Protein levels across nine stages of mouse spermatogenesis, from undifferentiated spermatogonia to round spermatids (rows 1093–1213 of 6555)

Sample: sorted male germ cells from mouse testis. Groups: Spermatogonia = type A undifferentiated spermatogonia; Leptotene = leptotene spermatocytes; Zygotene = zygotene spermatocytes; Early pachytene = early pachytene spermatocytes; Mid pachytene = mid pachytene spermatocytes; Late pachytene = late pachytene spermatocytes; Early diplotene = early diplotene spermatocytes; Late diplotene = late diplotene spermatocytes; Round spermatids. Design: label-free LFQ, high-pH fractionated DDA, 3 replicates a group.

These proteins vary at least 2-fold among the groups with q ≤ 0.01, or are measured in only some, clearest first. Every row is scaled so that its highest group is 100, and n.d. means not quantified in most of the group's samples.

Gene,Name,Spermatogonia,Leptotene,Zygotene,Early pachytene,Mid pachytene,Late pachytene,Early diplotene,Late diplotene,Round spermatids
Cebpz,CCAAT/enhancer-binding protein zeta,100,54,45,34,25,9,4,3,7
Tmem67,Meckelin,2,8,18,60,100,69,53,53,41
Tagln,Transgelin,100,80,28,27,3,n.d.,1,n.d.,6
Q9D9H8,Mitochondrial protein C2orf69 homolog,9,28,25,25,30,65,85,74,100
Fbxo15,F-box only protein 15,5,n.d.,29,43,92,100,41,10,25
Zbtb18,Zinc finger and BTB domain-containing protein 18,n.d.,<1,3,4,10,40,94,100,18
Snd1,Staphylococcal nuclease domain-containing protein 1,100,98,83,64,38,25,21,18,25
Rhbdd3,Rhomboid domain-containing protein 3,9,6,22,23,30,44,57,52,100
Gramd1b,Protein Aster-B,13,12,5,6,18,54,58,100,43
Synj1,Synaptojanin-1,14,59,100,67,56,53,51,54,73
Pacrg,Parkin coregulated gene protein homolog,n.d.,3,n.d.,n.d.,14,22,22,24,100
Rhog,Rho-related GTP-binding protein RhoG,100,24,65,59,29,13,n.d.,4,10
Immp1l,Mitochondrial inner membrane protease subunit 1,3,4,32,40,n.d.,58,100,88,67
Slbp,Histone RNA hairpin-binding protein,6,14,19,31,95,100,79,84,40
Pum3,Pumilio homolog 3,100,92,80,46,32,24,14,14,19
Arid1b,AT-rich interactive domain-containing protein 1B,48,20,9,11,6,3,35,100,52
Aldh7a1,Alpha-aminoadipic semialdehyde dehydrogenase,100,48,37,32,19,10,12,9,21
Srebf2,Sterol regulatory element-binding protein 2,100,7,6,5,2,2,4,3,1
Phospho2,Pyridoxal phosphate phosphatase PHOSPHO2,7,9,8,7,15,40,58,70,100
Nop2,28S rRNA (cytosine-C(5))-methyltransferase,100,84,80,55,31,38,22,16,27
Prss46,Serine protease 46,n.d.,5,9,4,2,<1,1,3,100
Ppm1b,Protein phosphatase 1B,25,13,21,34,66,79,88,91,100
Gstm1,Glutathione S-transferase Mu 1,100,51,40,45,16,9,13,13,40
Tprg1l,Tumor protein p63-regulated gene 1-like protein,27,3,6,13,20,25,50,46,100
Slc27a2,Long-chain fatty acid transport protein 2,7,100,51,42,15,15,9,9,12
Smoc1,SPARC-related modular calcium-binding protein 1,n.d.,n.d.,56,100,25,20,8,9,49
Atp1b3,Sodium/potassium-transporting ATPase subunit beta-3,100,27,44,54,24,12,3,7,12
Rad21,Double-strand-break repair protein rad21 homolog,100,40,13,17,11,10,9,13,11
Rab31,Ras-related protein Rab-31,100,n.d.,1,2,<1,n.d.,n.d.,n.d.,n.d.
Dvl2,Segment polarity protein dishevelled homolog DVL-2,41,20,14,31,97,99,100,88,69
Tbpl1,TATA box-binding protein-like 1,11,12,13,18,60,86,70,100,92
Iqank1,IQ motif and ankyrin repeat domain-containing protein 1,2,n.d.,n.d.,n.d.,3,15,35,100,89
Utp15,U3 small nucleolar RNA-associated protein 15 homolog,100,91,70,63,38,28,21,13,20
Atp9a,Probable phospholipid-transporting ATPase IIA,100,3,19,17,4,2,2,n.d.,1
Col16a1,Collagen alpha-1(XVI) chain,4,1,n.d.,<1,23,59,88,100,68
Upf1,Regulator of nonsense transcripts 1,24,24,18,22,63,79,93,100,78
Xpc,DNA repair protein complementing XP-C cells homolog,100,88,60,36,11,5,5,5,2
Xpot,Exportin-T,100,12,16,26,46,64,78,90,84
Ddah2,Putative hydrolase DDAH2,100,10,9,9,3,2,<1,<1,4
Gal3st1,Galactosylceramide sulfotransferase,1,100,78,22,n.d.,n.d.,n.d.,n.d.,8
Bcap29,B-cell receptor-associated protein 29,9,30,65,100,56,52,48,72,98
Gstp1/Gstp2,Glutathione S-transferase P 1,100,19,14,11,5,4,4,4,6
Hs2st1,Heparan sulfate 2-O-sulfotransferase 1,100,55,38,32,9,3,6,4,17
Mbd2,Methyl-CpG-binding domain protein 2,100,54,94,33,6,7,9,12,24
Lgmn,Legumain,100,12,9,11,7,5,2,3,2
Ddx27,Probable ATP-dependent RNA helicase DDX27,100,78,62,40,30,24,20,11,19
Enkd1,Enkurin domain-containing protein 1,10,16,12,28,39,47,66,100,73
Wdr46,WD repeat-containing protein 46,100,94,70,68,40,34,20,13,24
Far1,Fatty acyl-CoA reductase 1,41,66,100,90,12,6,10,15,14
Slx4ip,Protein SLX4IP,5,n.d.,3,7,32,41,44,100,76
Orc5,Origin recognition complex subunit 5,77,100,5,21,48,50,47,39,27
Hspa5,Endoplasmic reticulum chaperone BiP,17,34,92,100,67,56,67,77,78
Esco2,N-acetyltransferase ESCO2,100,71,<1,<1,<1,3,n.d.,n.d.,<1
Bclaf3,BCLAF1 and THRAP3 family member 3,100,94,39,37,5,n.d.,n.d.,n.d.,1
Arid3b,AT-rich interactive domain-containing protein 3B,100,8,2,2,3,2,3,3,5
Akr1b8,Aldose reductase-related protein 2,100,17,18,18,21,16,17,11,22
Rpap2,Putative RNA polymerase II subunit B1 CTD phosphatase Rpap2,100,39,79,42,31,28,n.d.,3,35
Dcaf1,DDB1- and CUL4-associated factor 1,77,100,71,61,62,44,27,12,39
Ahdc1,Transcription factor Gibbin,39,4,<1,26,73,75,62,100,76
Flot1,Flotillin-1,66,100,91,44,20,8,6,5,15
Spata6,Spermatogenesis-associated protein 6,4,n.d.,7,17,41,32,49,27,100
Prkar2b,cAMP-dependent protein kinase type II-beta regulatory subunit,100,59,25,25,4,<1,10,n.d.,8
Bbs5,BBSome complex member BBS5,6,12,16,22,74,82,100,88,73
Cnn3,Calponin-3,100,12,5,4,1,3,4,6,1
Ddx18,ATP-dependent RNA helicase DDX18,100,65,68,60,42,33,26,14,19
Stag2,Cohesin subunit SA-2,100,88,10,6,n.d.,n.d.,n.d.,n.d.,3
Exd2,Exonuclease 3'-5' domain-containing protein 2,17,23,48,71,95,100,64,37,36
Wdr41,WD repeat-containing protein 41,13,17,21,32,88,78,100,80,47
Rnf123,E3 ubiquitin-protein ligase RNF123,3,3,4,17,68,73,62,80,100
Yipf5,Protein YIPF5,6,9,18,22,43,28,100,60,75
Pcm1,Pericentriolar material 1 protein,18,24,30,45,81,93,100,89,72
Emb,Embigin,100,25,42,49,16,7,6,5,11
Vps4a,Vacuolar protein sorting-associated protein 4A,14,52,63,64,65,82,87,92,100
Prim1,DNA primase small subunit,60,100,49,20,15,11,11,6,8
Acly,ATP-citrate synthase,100,71,49,40,30,22,20,18,19
Aco1,Cytoplasmic aconitate hydratase,100,29,22,25,20,14,18,10,18
Syvn1,E3 ubiquitin-protein ligase synoviolin,8,21,31,41,50,68,91,100,63
Hspbap1,HSPB1-associated protein 1,100,65,34,30,20,14,12,12,22
Pdlim1,PDZ and LIM domain protein 1,100,20,14,12,1,n.d.,n.d.,n.d.,4
Cpt1b,"Carnitine O-palmitoyltransferase 1, muscle isoform",3,<1,9,<1,6,16,41,100,81
Trim25,E3 ubiquitin/ISG15 ligase TRIM25,100,57,36,29,10,7,3,4,8
Rbl1,Retinoblastoma-like protein 1,13,39,33,50,100,88,85,65,43
Hccs,Holocytochrome c-type synthase,40,57,100,80,30,19,14,13,14
Emc7,Endoplasmic reticulum membrane protein complex subunit 7,12,46,100,80,42,31,27,26,31
Helq,Helicase POLQ-like,n.d.,4,36,44,59,67,90,100,74
Pkn1,Serine/threonine-protein kinase N1,100,95,37,35,42,15,14,5,10
Smarca2,SWI/SNF-related matrix-associated actin-dependent regulator of chromatin subfamily A member 2,42,21,4,1,1,9,26,80,100
Efhd2,EF-hand domain-containing protein D2,100,11,19,20,4,3,2,n.d.,51
Cyp17a1,"Steroid 17-alpha-hydroxylase/17,20 lyase",86,100,46,66,18,3,3,13,17
Nol11,Nucleolar protein 11,89,100,60,55,33,24,16,11,19
Mov10l1,RNA helicase Mov10l1,21,20,35,86,100,60,29,19,20
Sfr1,Swi5-dependent recombination DNA repair protein 1 homolog,100,72,68,35,52,63,28,12,27
Dnah3,Dynein axonemal heavy chain 3,n.d.,3,<1,2,11,21,37,36,100
Prkar1a,cAMP-dependent protein kinase type I-alpha regulatory subunit,17,38,30,24,15,25,40,71,100
Nek4,Serine/threonine-protein kinase Nek4,7,13,24,39,91,100,91,89,77
H2ab1,Histone H2A-Bbd type 1,n.d.,15,9,25,13,n.d.,n.d.,3,100
Mdh1,"Malate dehydrogenase, cytoplasmic",100,41,30,21,17,12,11,11,14
Mgat5,"Alpha-1,6-mannosylglycoprotein 6-beta-N-acetylglucosaminyltransferase A",12,3,<1,36,75,100,24,7,13
Cutc,Copper homeostasis protein cutC homolog,12,25,36,32,51,61,51,74,100
Slc27a1,Long-chain fatty acid transport protein 1,16,13,23,64,100,60,47,52,50
Gna12,Guanine nucleotide-binding protein subunit alpha-12,32,18,100,19,2,2,2,1,1
Hdac6,Protein deacetylase HDAC6,59,100,73,51,34,21,22,17,25
Abt1,Activator of basal transcription 1,100,71,65,49,38,14,6,3,8
Ankrd17,Ankyrin repeat domain-containing protein 17,100,99,79,53,37,31,28,18,27
Inpp5f,Phosphatidylinositide phosphatase SAC2,100,44,34,19,2,<1,3,2,<1
Tanc2,Protein TANC2,17,38,100,50,6,2,10,2,4
Cecr2,Chromatin remodeling regulator CECR2,100,36,47,42,16,5,2,2,9
Rb1,Retinoblastoma-associated protein,23,100,53,27,9,10,7,6,7
Spaca3,Sperm acrosome membrane-associated protein 3,4,<1,<1,<1,n.d.,n.d.,n.d.,n.d.,100
Trim32,E3 ubiquitin-protein ligase TRIM32,52,20,18,13,47,84,85,100,61
Gusb,Beta-glucuronidase,100,6,6,5,1,n.d.,n.d.,n.d.,n.d.
rp9,Retinitis pigmentosa 9 protein homolog,9,15,18,53,51,65,47,63,100
Map1lc3b,Microtubule-associated protein 1 light chain 3 beta,40,7,8,30,29,60,61,74,100
Cfap418,Cilia- and flagella-associated protein 418,8,30,42,52,77,91,96,100,83
Pop4,Ribonuclease P protein subunit p29,100,93,75,48,47,9,7,6,9
Mtor,Serine/threonine-protein kinase mTOR,100,91,83,62,30,22,14,14,23
Mapre3,Microtubule-associated protein RP/EB family member 3,9,15,15,27,46,53,67,99,100
B3galnt1,"UDP-GalNAc:beta-1,3-N-acetylgalactosaminyltransferase 1",n.d.,n.d.,1,66,100,47,26,12,7
Stt3a,Dolichyl-diphosphooligosaccharide--protein glycosyltransferase subunit STT3A,16,45,100,89,50,57,62,71,59
Prss45,Inactive serine protease 45,n.d.,4,4,8,38,95,100,67,66
Hspb1,Heat shock protein beta-1,100,10,9,11,5,1,3,4,3